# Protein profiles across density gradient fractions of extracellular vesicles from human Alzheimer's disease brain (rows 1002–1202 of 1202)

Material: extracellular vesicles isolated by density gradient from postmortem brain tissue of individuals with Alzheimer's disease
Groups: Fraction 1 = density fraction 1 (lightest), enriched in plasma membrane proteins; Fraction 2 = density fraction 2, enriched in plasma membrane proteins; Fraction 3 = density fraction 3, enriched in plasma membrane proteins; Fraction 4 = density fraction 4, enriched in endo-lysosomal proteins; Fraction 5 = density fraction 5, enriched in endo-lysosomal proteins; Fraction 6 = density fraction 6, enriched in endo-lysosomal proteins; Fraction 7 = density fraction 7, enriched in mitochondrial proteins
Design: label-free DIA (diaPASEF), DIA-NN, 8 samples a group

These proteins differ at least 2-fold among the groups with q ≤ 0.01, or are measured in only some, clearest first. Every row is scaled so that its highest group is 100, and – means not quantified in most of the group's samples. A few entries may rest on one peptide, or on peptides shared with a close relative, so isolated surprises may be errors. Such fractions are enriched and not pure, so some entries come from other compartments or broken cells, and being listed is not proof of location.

| gene | accession | description | Fraction 1 | Fraction 2 | Fraction 3 | Fraction 4 | Fraction 5 | Fraction 6 | Fraction 7 |
| --- | --- | --- | --- | --- | --- | --- | --- | --- | --- |
| PITPNB | P48739 | Phosphatidylinositol transfer protein beta isoform | 58 | 61 | 71 | 58 | 50 | 59 | 100 |
| GSTM3 | P21266 | Glutathione S-transferase Mu 3 | 46 | 61 | 67 | 70 | 78 | 83 | 100 |
| CAPN5 | O15484 | Calpain-5 | 67 | 100 | 91 | 65 | 49 | 53 | 54 |
| MYL6B/MYL6 | P14649 | Myosin light chain 6B | 43 | 49 | 50 | 68 | 93 | 90 | 100 |
| CYRIA/CYRIB | Q9H0Q0 | CYFIP-related Rac1 interactor A | 93 | 100 | 91 | 64 | 57 | 42 | 54 |
| FNTB | P49356 | Protein farnesyltransferase subunit beta | 100 | 66 | 57 | 52 | 48 | 32 | 41 |
| GABRA5 | P31644 | Gamma-aminobutyric acid receptor subunit alpha-5 | 38 | 85 | 63 | 52 | 52 | 78 | 100 |
| SLC6A1 | P30531 | Sodium- and chloride-dependent GABA transporter 1 | 73 | 100 | 93 | 67 | 50 | 57 | 62 |
| ALDH5A1 | P51649 | Succinate-semialdehyde dehydrogenase, mitochondrial | 60 | 72 | 59 | 43 | 40 | 50 | 100 |
| GBA2 | Q9HCG7 | Non-lysosomal glucosylceramidase | 43 | 61 | 69 | 77 | 81 | 100 | 96 |
| GPX1 | P07203 | Glutathione peroxidase 1 | 100 | 94 | 80 | 62 | 53 | 49 | 69 |
| GGT3P/GGT1 | A6NGU5 | Putative glutathione hydrolase 3 proenzyme | 94 | 100 | 83 | 59 | 57 | 47 | 63 |
| EFHD2/EFHD1 | Q96C19 | EF-hand domain-containing protein D2 | 78 | 100 | 82 | 51 | 44 | 44 | 35 |
| LAMP2 | P13473 | Lysosome-associated membrane glycoprotein 2 | 49 | 100 | 81 | 64 | 40 | 50 | 62 |
| KCNA1 | Q09470 | Potassium voltage-gated channel subfamily A member 1 | 45 | 100 | 69 | 43 | 46 | 44 | 50 |
| GLG1 | Q92896 | Golgi apparatus protein 1 | 36 | 76 | 100 | 81 | 64 | 68 | 58 |
| PLXNA2/PLXNA4/PLXNA1 | O75051 | Plexin-A2 | 78 | 100 | 63 | 45 | 31 | 32 | 37 |
| FDFT1 | P37268 | Squalene synthase | 75 | 100 | 98 | 54 | 46 | 48 | 51 |
| ATIC | P31939 | Bifunctional purine biosynthesis protein ATIC | 46 | 39 | 51 | 72 | 100 | 90 | 79 |
| PDCD6IP | Q8WUM4 | Programmed cell death 6-interacting protein | 50 | 49 | 58 | 81 | 100 | 79 | 58 |
| PTPRJ | Q12913 | Receptor-type tyrosine-protein phosphatase eta | 100 | 94 | 67 | 50 | 51 | 52 | 55 |
| P2RY12 | Q9H244 | P2Y purinoceptor 12 | 37 | 80 | 100 | 80 | 73 | 99 | 84 |
| NT5C2 | P49902 | Cytosolic purine 5'-nucleotidase | 100 | 69 | 56 | 59 | 41 | 49 | 60 |
| DNAJB1 | P25685 | DnaJ homolog subfamily B member 1 | 34 | 41 | 42 | 72 | 100 | 89 | 61 |
| GGH | Q92820 | Gamma-glutamyl hydrolase | 75 | 100 | 86 | 64 | 55 | 58 | 47 |
| CAPZA2 | P47755 | F-actin-capping protein subunit alpha-2 | 100 | 100 | 89 | 68 | 71 | 59 | 48 |
| TMEM30A | Q9NV96 | Cell cycle control protein 50A | 49 | 87 | 100 | 86 | 75 | 80 | 71 |
| GRB2 | P62993 | Growth factor receptor-bound protein 2 | 100 | 81 | 75 | 78 | 72 | 64 | 48 |
| ISOC2 | Q96AB3 | Isochorismatase domain-containing protein 2 | 74 | 55 | 40 | 37 | 32 | 34 | 100 |
| TFG | Q92734 | Protein TFG | 78 | 100 | 68 | 51 | 41 | 47 | 44 |
| PRKAR2A/PRKAR2B | P13861 | cAMP-dependent protein kinase type II-alpha regulatory subunit | 97 | 100 | 91 | 69 | 63 | 61 | 48 |
| ATP1B1 | P05026 | Sodium/potassium-transporting ATPase subunit beta-1 | 52 | 100 | 81 | 53 | 47 | 57 | 73 |
| PRPSAP1 | Q14558 | Phosphoribosyl pyrophosphate synthase-associated protein 1 | 100 | 86 | 76 | 58 | 48 | 48 | 58 |
| MANF | P55145 | Mesencephalic astrocyte-derived neurotrophic factor | 44 | 74 | 79 | 72 | 62 | 85 | 100 |
| SLC7A8 | Q9UHI5 | Large neutral amino acids transporter small subunit 2 | 89 | 95 | 100 | 66 | 59 | 47 | 47 |
| CTNNA1 | P35221 | Catenin alpha-1 | 41 | 51 | 43 | 67 | 83 | 100 | 92 |
| TMEM178B | H3BS89 | Transmembrane protein 178B | 95 | 100 | 69 | 54 | 46 | 47 | 49 |
| TUBB4A/TUBB4B/TUBB3 | P04350 | Tubulin beta-4A chain | 49 | 54 | 67 | 69 | 100 | 100 | 98 |
| CLEC2L | P0C7M8 | C-type lectin domain family 2 member L | 78 | 100 | 77 | 53 | 45 | 49 | 66 |
| HMGCL | P35914 | Hydroxymethylglutaryl-CoA lyase, mitochondrial | 90 | 69 | 54 | 42 | 42 | 59 | 100 |
| ABCB6 | Q9NP58 | ATP-binding cassette sub-family B member 6 | 44 | 66 | 84 | 100 | 79 | 95 | 87 |
| DKK3 | Q9UBP4 | Dickkopf-related protein 3 | 56 | 80 | 93 | 100 | 67 | 52 | 37 |
| FIS1 | Q9Y3D6 | Mitochondrial fission 1 protein | 49 | 85 | 69 | 52 | 43 | 72 | 100 |
| CCT4 | P50991 | T-complex protein 1 subunit delta | 49 | 62 | 71 | 82 | 100 | 82 | 67 |
| LINGO1 | Q96FE5 | Leucine-rich repeat and immunoglobulin-like domain-containing nogo receptor-interacting protein 1 | 99 | 99 | 100 | 70 | 56 | 46 | 66 |
| YWHAB | P31946 | 14-3-3 protein beta/alpha | 46 | 52 | 68 | 85 | 100 | 83 | 66 |
| GCDH | Q92947 | Glutaryl-CoA dehydrogenase, mitochondrial | 100 | 72 | 46 | 51 | 46 | 38 | 83 |
| LCP1/PLS3 | P13796 | Plastin-2 | 81 | 100 | 74 | 49 | 43 | 40 | 48 |
| AP3B1 | O00203 | AP-3 complex subunit beta-1 | 30 | 43 | 53 | 85 | 100 | 71 | 77 |
| LSS | P48449 | Lanosterol synthase | 42 | 62 | 69 | 66 | 57 | 75 | 100 |
| VPS18 | Q9P253 | Vacuolar protein sorting-associated protein 18 homolog | 55 | 47 | 54 | 94 | 100 | 91 | 72 |
| DBNL | Q9UJU6 | Drebrin-like protein | 45 | 60 | 60 | 76 | 91 | 100 | 77 |
| PTPRN | Q16849 | Receptor-type tyrosine-protein phosphatase-like N | 37 | 56 | 70 | 100 | 82 | 61 | 48 |
| SCN2A | Q99250 | Sodium channel protein type 2 subunit alpha | 50 | 63 | 76 | 88 | 100 | 90 | 71 |
| RTN4RL2 | Q86UN3 | Reticulon-4 receptor-like 2 | 100 | 92 | 58 | 58 | 43 | 45 | 37 |
| GART | P22102 | Trifunctional purine biosynthetic protein adenosine-3 | 41 | 53 | 50 | 78 | 100 | 99 | 85 |
| EEA1 | Q15075 | Early endosome antigen 1 | 100 | 84 | 87 | 81 | 57 | 49 | 57 |
| RAB35 | Q15286 | Ras-related protein Rab-35 | 100 | 83 | 83 | 72 | 77 | 63 | 45 |
| AQP1 | P29972 | Aquaporin-1 | 44 | 64 | 73 | 76 | 72 | 76 | 100 |
| BST2 | Q10589 | Bone marrow stromal antigen 2 | 61 | 84 | 100 | 93 | 50 | 47 | 51 |
| SH3GL3 | Q99963 | Endophilin-A3 | 53 | 54 | 51 | 69 | 100 | 59 | 36 |
| VAMP2/VAMP3 | P63027 | Vesicle-associated membrane protein 2 | 43 | 100 | 79 | 59 | 53 | 69 | 69 |
| CAP2 | P40123 | Adenylyl cyclase-associated protein 2 | 40 | 55 | 57 | 71 | 100 | 77 | 51 |
| AP1M1 | Q9BXS5 | AP-1 complex subunit mu-1 | 55 | 48 | 66 | 87 | 100 | 89 | 68 |
| PSMD12 | O00232 | 26S proteasome non-ATPase regulatory subunit 12 | 46 | 53 | 68 | 80 | 90 | 95 | 100 |
| AHSA1 | O95433 | Activator of 90 kDa heat shock protein ATPase homolog 1 | 65 | 32 | 49 | 75 | 100 | 77 | 56 |
| HNRNPK | P61978 | Heterogeneous nuclear ribonucleoprotein K | 100 | 77 | 64 | 60 | 67 | 59 | 45 |
| ACLY | P53396 | ATP-citrate synthase | 57 | 44 | 57 | 78 | 100 | 71 | 52 |
| SLC16A7 | O60669 | Monocarboxylate transporter 2 | 62 | 100 | 79 | 39 | 31 | 39 | 56 |
| PAK3/PAK2 | O75914 | Serine/threonine-protein kinase PAK 3 | 100 | 93 | 85 | 66 | 80 | 53 | 43 |
| CNTNAP2 | Q9UHC6 | Contactin-associated protein-like 2 | 89 | 100 | 90 | 75 | 60 | 49 | 64 |
| TAF15 | Q92804 | TATA-binding protein-associated factor 2N | 100 | 72 | 63 | 71 | 60 | 44 | 40 |
| RPL5 | P46777 | Large ribosomal subunit protein uL18 | 49 | 52 | 58 | 58 | 58 | 70 | 100 |
| PLD3 | Q8IV08 | 5'-3' exonuclease PLD3 | 35 | 84 | 100 | 85 | 70 | 85 | 84 |
| STXBP1 | P61764 | Syntaxin-binding protein 1 | 39 | 51 | 59 | 78 | 100 | 76 | 49 |
| TPBG | Q13641 | Trophoblast glycoprotein | 86 | 100 | 82 | 52 | 42 | 48 | 51 |
| STUB1 | Q9UNE7 | E3 ubiquitin-protein ligase CHIP | 47 | 55 | 76 | 81 | 100 | 94 | 78 |
| NAA15 | Q9BXJ9 | N-alpha-acetyltransferase 15, NatA auxiliary subunit | 70 | 42 | 55 | 79 | 83 | 81 | 100 |
| EIF2S3 | P41091 | Eukaryotic translation initiation factor 2 subunit 3 | 75 | 100 | 75 | 54 | 54 | 47 | 38 |
| PRDX5 | P30044 | Peroxiredoxin-5, mitochondrial | 54 | 50 | 50 | 61 | 83 | 83 | 100 |
| HSPA4L/HSPA4/HSPH1 | O95757 | Heat shock 70 kDa protein 4L | 67 | 100 | 86 | 58 | 52 | 43 | 42 |
| MGRN1 | O60291 | E3 ubiquitin-protein ligase MGRN1 | 100 | 90 | 84 | 65 | 71 | 49 | 49 |
| GPHN | Q9NQX3 | Gephyrin | 98 | 100 | 69 | 54 | 48 | 45 | 53 |
| CNRIP1 | Q96F85 | CB1 cannabinoid receptor-interacting protein 1 | 93 | 100 | 85 | 67 | 74 | 62 | 44 |
| CRKL | P46109 | Crk-like protein | 43 | 35 | 51 | 67 | 100 | 79 | 57 |
| PTGR2 | Q8N8N7 | Prostaglandin reductase 2 | 100 | 91 | 64 | 55 | 43 | 46 | 34 |
| NLGN2/NLGN3 | Q8NFZ4 | Neuroligin-2 | 43 | 75 | 100 | 56 | 54 | 45 | 44 |
| CD81 | P60033 | CD81 antigen | 43 | 73 | 99 | 82 | 84 | 100 | 94 |
| SKP1 | P63208 | S-phase kinase-associated protein 1 | 100 | 92 | 86 | 69 | 54 | 44 | 57 |
| MYOF | Q9NZM1 | Myoferlin | 50 | 91 | 100 | 87 | 71 | 65 | 58 |
| TOM1 | O60784 | Target of Myb1 membrane trafficking protein | 44 | 43 | 59 | 80 | 100 | 85 | 60 |
| SEPTIN3 | Q9UH03 | Neuronal-specific septin-3 | 100 | 77 | 73 | 86 | 93 | 62 | 45 |
| HEBP2 | Q9Y5Z4 | Heme-binding protein 2 | 100 | 93 | 70 | 54 | 58 | 44 | 36 |
| TUBA3C/TUBA3D/TUBA3E/… | P0DPH7 | Tubulin alpha-3C chain | 70 | 46 | 64 | 100 | 99 | 94 | 92 |
| PALM | O75781 | Paralemmin-1 | 100 | 77 | 56 | 73 | 78 | 57 | 35 |
| BABAM2 | Q9NXR7 | BRISC and BRCA1-A complex member 2 | 81 | 82 | 92 | 88 | 100 | 66 | 37 |
| EIF5A | P63241 | Eukaryotic translation initiation factor 5A-1 | 66 | 34 | 57 | 80 | 100 | 82 | 55 |
| ACP2 | P11117 | Lysosomal acid phosphatase | 49 | 90 | 98 | 100 | 68 | 78 | 88 |
| DECR1 | Q16698 | 2,4-dienoyl-CoA reductase [(3E)-enoyl-CoA-producing], mitochondrial | 99 | 89 | 74 | 56 | 48 | 55 | 100 |
| NAPRT | Q6XQN6 | Nicotinate phosphoribosyltransferase | 100 | 72 | 80 | 70 | 52 | 54 | 49 |
| RDH14 | Q9HBH5 | Retinol dehydrogenase 14 | 50 | 40 | 50 | 100 | 97 | 89 | 81 |
| GAMT | Q14353 | Guanidinoacetate N-methyltransferase | 100 | 66 | 56 | 51 | 63 | 48 | 41 |
| STX4 | Q12846 | Syntaxin-4 | 49 | 65 | 70 | 84 | 100 | 98 | 80 |
| CETN2 | P41208 | Centrin-2 | 49 | 49 | 51 | 86 | 100 | 83 | 49 |
| AUH | Q13825 | Methylglutaconyl-CoA hydratase, mitochondrial | 38 | 49 | 37 | 42 | 43 | 54 | 100 |
| GNB3/GNB1/GNB2/… | P16520 | Guanine nucleotide-binding protein G(I)/G(S)/G(T) subunit beta-3 | 47 | 100 | 66 | 39 | 41 | 41 | 55 |
| CD63 | P08962 | CD63 antigen | 45 | 78 | 78 | 68 | 64 | 74 | 100 |
| RPL6 | Q02878 | Large ribosomal subunit protein eL6 | 42 | 56 | 50 | 40 | 45 | 65 | 100 |
| CTNND1 | O60716 | Catenin delta-1 | 49 | 72 | 69 | 84 | 97 | 100 | 74 |
| TMEM132A | Q24JP5 | Transmembrane protein 132A | 48 | 100 | 97 | 76 | 55 | 51 | 49 |
| PEF1 | Q9UBV8 | Peflin | 48 | 40 | 49 | 48 | 45 | 60 | 100 |
| CALM1/CALM2/CALM3 | P0DP23 | Calmodulin-1 | 100 | 63 | 63 | 57 | 43 | 38 | 34 |
| USP24 | Q9UPU5 | Ubiquitin carboxyl-terminal hydrolase 24 | 100 | 50 | 31 | 43 | 39 | 43 | 37 |
| ENPP1 | P22413 | Ectonucleotide pyrophosphatase/phosphodiesterase family member 1 | 100 | 62 | 73 | 68 | 50 | 48 | 37 |
| TRAPPC10 | P48553 | Trafficking protein particle complex subunit 10 | 77 | 43 | 55 | 82 | 100 | 92 | 72 |
| EPB41L2 | O43491 | Band 4.1-like protein 2 | 48 | 68 | 81 | 91 | 97 | 100 | 98 |
| SUB1 | P53999 | Activated RNA polymerase II transcriptional coactivator p15 | 100 | 73 | 79 | 62 | 46 | 48 | 62 |
| ZER1 | Q7Z7L7 | Protein zer-1 homolog | 100 | 96 | 79 | 63 | 44 | 51 | 46 |
| CMBL | Q96DG6 | Carboxymethylenebutenolidase homolog | 100 | 77 | 58 | 59 | 54 | 47 | 66 |
| EML2 | O95834 | Echinoderm microtubule-associated protein-like 2 | 78 | 100 | 62 | 67 | 45 | 45 | 59 |
| PPA2 | Q9H2U2 | Inorganic pyrophosphatase 2, mitochondrial | 100 | 86 | 79 | 65 | 50 | 48 | 100 |
| SLC17A6 | Q9P2U8 | Vesicular glutamate transporter 2 | 49 | 96 | 100 | 79 | 72 | 62 | 66 |
| BSG | P35613 | Basigin | 60 | 100 | 87 | 57 | 46 | 67 | 85 |
| ATCAY | Q86WG3 | Caytaxin | 39 | 42 | 54 | 77 | 100 | 93 | 59 |
| B4GAT1 | O43505 | Beta-1,4-glucuronyltransferase 1 | 45 | 75 | 99 | 87 | 87 | 90 | 100 |
| CUL4A/CUL4B | Q13619 | Cullin-4A | 94 | 100 | 85 | 71 | 55 | 45 | 47 |
| PIP5KL1 | Q5T9C9 | Phosphatidylinositol 4-phosphate 5-kinase-like protein 1 | 100 | 75 | 87 | 60 | 51 | 46 | 82 |
| SV2C/SV2B | Q496J9 | Synaptic vesicle glycoprotein 2C | 48 | 82 | 100 | 93 | 74 | 75 | 76 |
| LAMTOR2 | Q9Y2Q5 | Ragulator complex protein LAMTOR2 | 100 | 92 | 94 | 67 | 77 | 50 | 57 |
| ARF4/ARF5 | P18085 | ADP-ribosylation factor 4 | 100 | 75 | 70 | 65 | 59 | 46 | 44 |
| ATP12A | P54707 | Potassium-transporting ATPase alpha chain 2 | 73 | 94 | 100 | 68 | 52 | 48 | 49 |
| RAB22A | Q9UL26 | Ras-related protein Rab-22A | 76 | 55 | 70 | 87 | 100 | 65 | 50 |
| SLC12A5 | Q9H2X9 | Solute carrier family 12 member 5 | 47 | 83 | 79 | 90 | 79 | 100 | 96 |
| CADM1 | Q9BY67 | Cell adhesion molecule 1 | 46 | 100 | 92 | 72 | 60 | 56 | 39 |
| SLC32A1 | Q9H598 | Vesicular inhibitory amino acid transporter | 39 | 86 | 100 | 75 | 75 | 69 | 64 |
| PSMD9 | O00233 | 26S proteasome non-ATPase regulatory subunit 9 | 84 | 94 | 100 | 67 | 79 | 46 | 42 |
| ADAM22 | Q9P0K1 | Disintegrin and metalloproteinase domain-containing protein 22 | 95 | 100 | 85 | 60 | 60 | 49 | 72 |
| ADORA1 | P30542 | Adenosine receptor A1 | 71 | 100 | 77 | 50 | 46 | 36 | 54 |
| IST1 | P53990 | IST1 homolog | 45 | 89 | 100 | 77 | 93 | 96 | 100 |
| DLG3 | Q92796 | Disks large homolog 3 | 100 | 87 | 76 | 74 | 79 | 53 | 44 |
| SCAMP1 | O15126 | Secretory carrier-associated membrane protein 1 | 83 | 85 | 100 | 99 | 99 | 77 | 49 |
| GABRB1/GABRB3/GABRB2 | P18505 | Gamma-aminobutyric acid receptor subunit beta-1 | 45 | 100 | 69 | 48 | 51 | 70 | 79 |
| AQP4 | P55087 | Aquaporin-4 | 49 | 86 | 100 | 89 | 100 | 82 | 74 |
| BAIAP2 | Q9UQB8 | BAR/IMD domain-containing adapter protein 2 | 75 | 67 | 57 | 69 | 100 | 73 | 46 |
| ADAP1 | O75689 | Arf-GAP with dual PH domain-containing protein 1 | 55 | 47 | 58 | 70 | 100 | 90 | 62 |
| TTYH3 | Q9C0H2 | Protein tweety homolog 3 | 48 | 87 | 97 | 100 | 87 | 75 | 55 |
| FCGR1A | P12314 | High affinity immunoglobulin gamma Fc receptor I | 61 | 100 | 98 | 64 | 51 | 46 | 46 |
| CD82 | P27701 | CD82 antigen | 41 | 82 | 100 | 69 | 62 | 64 | 54 |
| OXSR1 | O95747 | Serine/threonine-protein kinase OSR1 | 49 | 35 | 52 | 69 | 100 | 81 | 63 |
| PLSCR4 | Q9NRQ2 | Phospholipid scramblase 4 | 95 | 100 | 80 | 69 | 50 | 59 | 76 |
| PCLO | Q9Y6V0 | Protein piccolo | 100 | 75 | 61 | 58 | 78 | 64 | 47 |
| SRCIN1 | Q9C0H9 | SRC kinase signaling inhibitor 1 | 56 | 54 | 48 | 76 | 100 | 90 | 66 |
| GPR37L1 | O60883 | G-protein coupled receptor 37-like 1 | 50 | 91 | 100 | 73 | 77 | 55 | 45 |
| PTPRG | P23470 | Receptor-type tyrosine-protein phosphatase gamma | 94 | 100 | 71 | 65 | 45 | 43 | 47 |
| WDR77 | Q9BQA1 | Methylosome protein WDR77 | 100 | 77 | 72 | 50 | 49 | 54 | 48 |
| EIF5 | P55010 | Eukaryotic translation initiation factor 5 | 51 | 47 | 69 | 77 | 100 | 95 | 70 |
| S100A16 | Q96FQ6 | Protein S100-A16 | 100 | 80 | 72 | 63 | 55 | 40 | 51 |
| EIF6 | P56537 | Eukaryotic translation initiation factor 6 | 100 | 51 | 62 | 53 | 49 | 43 | 42 |
| SLC2A13 | Q96QE2 | Proton myo-inositol cotransporter | 43 | 74 | 94 | 100 | 82 | 61 | 50 |
| SH3GL2 | Q99962 | Endophilin-A1 | 87 | 74 | 65 | 87 | 100 | 70 | 43 |
| STXBP5 | Q5T5C0 | Syntaxin-binding protein 5 | 50 | 65 | 73 | 84 | 100 | 71 | 49 |
| ECE1 | P42892 | Endothelin-converting enzyme 1 | 90 | 88 | 93 | 100 | 56 | 50 | 52 |
| ENOPH1 | Q9UHY7 | Enolase-phosphatase E1 | 100 | 81 | 76 | 66 | 72 | 60 | 49 |
| SLC7A6 | Q92536 | Y+L amino acid transporter 2 | 100 | 98 | 84 | 85 | 47 | 65 | 46 |
| CCT6B | Q92526 | T-complex protein 1 subunit zeta-2 | 47 | 51 | 78 | 100 | 93 | 84 | 64 |
| DCTN2 | Q13561 | Dynactin subunit 2 | 54 | 41 | 45 | 57 | 100 | 66 | 44 |
| CMTM5 | Q96DZ9 | CKLF-like MARVEL transmembrane domain-containing protein 5 | 43 | 90 | 100 | 98 | 89 | 82 | 99 |
| WFS1 | O76024 | Wolframin | 61 | 47 | 51 | 57 | 58 | 73 | 100 |
| DYNC1I1 | O14576 | Cytoplasmic dynein 1 intermediate chain 1 | 64 | 50 | 62 | 77 | 100 | 73 | 63 |
| IGSF9B | Q9UPX0 | Protein turtle homolog B | 58 | 100 | 70 | 43 | 41 | 63 | 71 |
| KGD4 | P82909 | Alpha-ketoglutarate dehydrogenase component 4 | 100 | 70 | 42 | 45 | 52 | 52 | 68 |
| AKR1C3 | P42330 | Aldo-keto reductase family 1 member C3 | 42 | 42 | 53 | 71 | 100 | 89 | 75 |
| TOM1L2 | Q6ZVM7 | TOM1-like protein 2 | 47 | 66 | 75 | 86 | 100 | 90 | 78 |
| TUBB4B/TUBB2A/TUBB2B | P68371 | Tubulin beta-4B chain | 61 | 54 | 42 | 100 | 92 | 75 | 46 |
| AMPD3 | Q01432 | AMP deaminase 3 | 100 | 80 | 73 | 63 | 66 | 50 | 57 |
| FMN2 | Q9NZ56 | Formin-2 | 100 | 75 | 42 | 56 | 65 | 75 | 40 |
| FUS | P35637 | RNA-binding protein FUS | 100 | 79 | 85 | 69 | 62 | 55 | 50 |
| TMEM106B | Q9NUM4 | Transmembrane protein 106B | 41 | 91 | 98 | 76 | 79 | 83 | 100 |
| FAM171A1 | Q5VUB5 | Protein FAM171A1 | 75 | 51 | 50 | 81 | 100 | 90 | 47 |
| CFL1/CFL2 | P23528 | Cofilin-1 | 59 | 100 | 73 | 58 | 55 | 54 | 48 |
| PRKCG/PRKCA | P05129 | Protein kinase C gamma type | 100 | 89 | 65 | 37 | 47 | 47 | 63 |
| GSTM1/GSTM5/GSTM4 | P09488 | Glutathione S-transferase Mu 1 | 93 | 100 | 71 | 63 | 58 | 50 | 55 |
| MFSD6 | Q6ZSS7 | Major facilitator superfamily domain-containing protein 6 | 51 | 82 | 100 | 75 | 72 | 63 | 48 |
| DYNLT3 | P51808 | Dynein light chain Tctex-type 3 | 86 | 46 | 59 | 99 | 94 | 100 | 60 |
| ADCYAP1R1 | P41586 | Pituitary adenylate cyclase-activating polypeptide type I receptor | 49 | 72 | 72 | 48 | 67 | 68 | 100 |
| RPL13 | P26373 | Large ribosomal subunit protein eL13 | 77 | 70 | 49 | 75 | 97 | 100 | 64 |
| SHTN1 | A0MZ66 | Shootin-1 | 83 | 50 | 70 | 86 | 100 | 86 | 73 |
| TTYH1 | Q9H313 | Protein tweety homolog 1 | 49 | 70 | 100 | 92 | 75 | 75 | 76 |
| SERINC1 | Q9NRX5 | Serine incorporator 1 | 45 | 74 | 93 | 100 | 95 | 83 | 88 |
| GSDME | O60443 | Gasdermin-E | 49 | 57 | 62 | 57 | 53 | 65 | 100 |
| XPOT | O43592 | Exportin-T | 48 | 71 | 70 | 85 | 93 | 87 | 100 |
| LAMP5 | Q9UJQ1 | Lysosome-associated membrane glycoprotein 5 | 47 | 83 | 100 | 100 | 77 | 71 | 76 |
| TPD52 | P55327 | Tumor protein D52 | 92 | 86 | 100 | 88 | 95 | 59 | 49 |
| RASA1 | P20936 | Ras GTPase-activating protein 1 | 48 | 45 | 55 | 73 | 100 | 71 | 67 |
| ITGB3 | P05106 | Integrin beta-3 | 93 | 82 | 100 | 74 | 45 | 59 | 50 |
| CACNG4 | Q9UBN1 | Voltage-dependent calcium channel gamma-4 subunit | 60 | 91 | 98 | 58 | 50 | 58 | 100 |
| UCHL1 | P09936 | Ubiquitin carboxyl-terminal hydrolase isozyme L1 | 100 | 64 | 73 | 83 | 98 | 68 | 47 |
| GPRC5B | Q9NZH0 | G-protein coupled receptor family C group 5 member B | 60 | 85 | 100 | 77 | 73 | 66 | 46 |
| CYB5R1 | Q9UHQ9 | NADH-cytochrome b5 reductase 1 | 100 | 48 | 54 | 77 | 74 | 63 | 86 |
| YWHAQ/YWHAB/YWHAZ | P27348 | 14-3-3 protein theta | 46 | 61 | 73 | 83 | 100 | 83 | 77 |
| HSPA6 | P17066 | Heat shock 70 kDa protein 6 | 91 | 100 | 95 | 69 | 63 | 51 | 49 |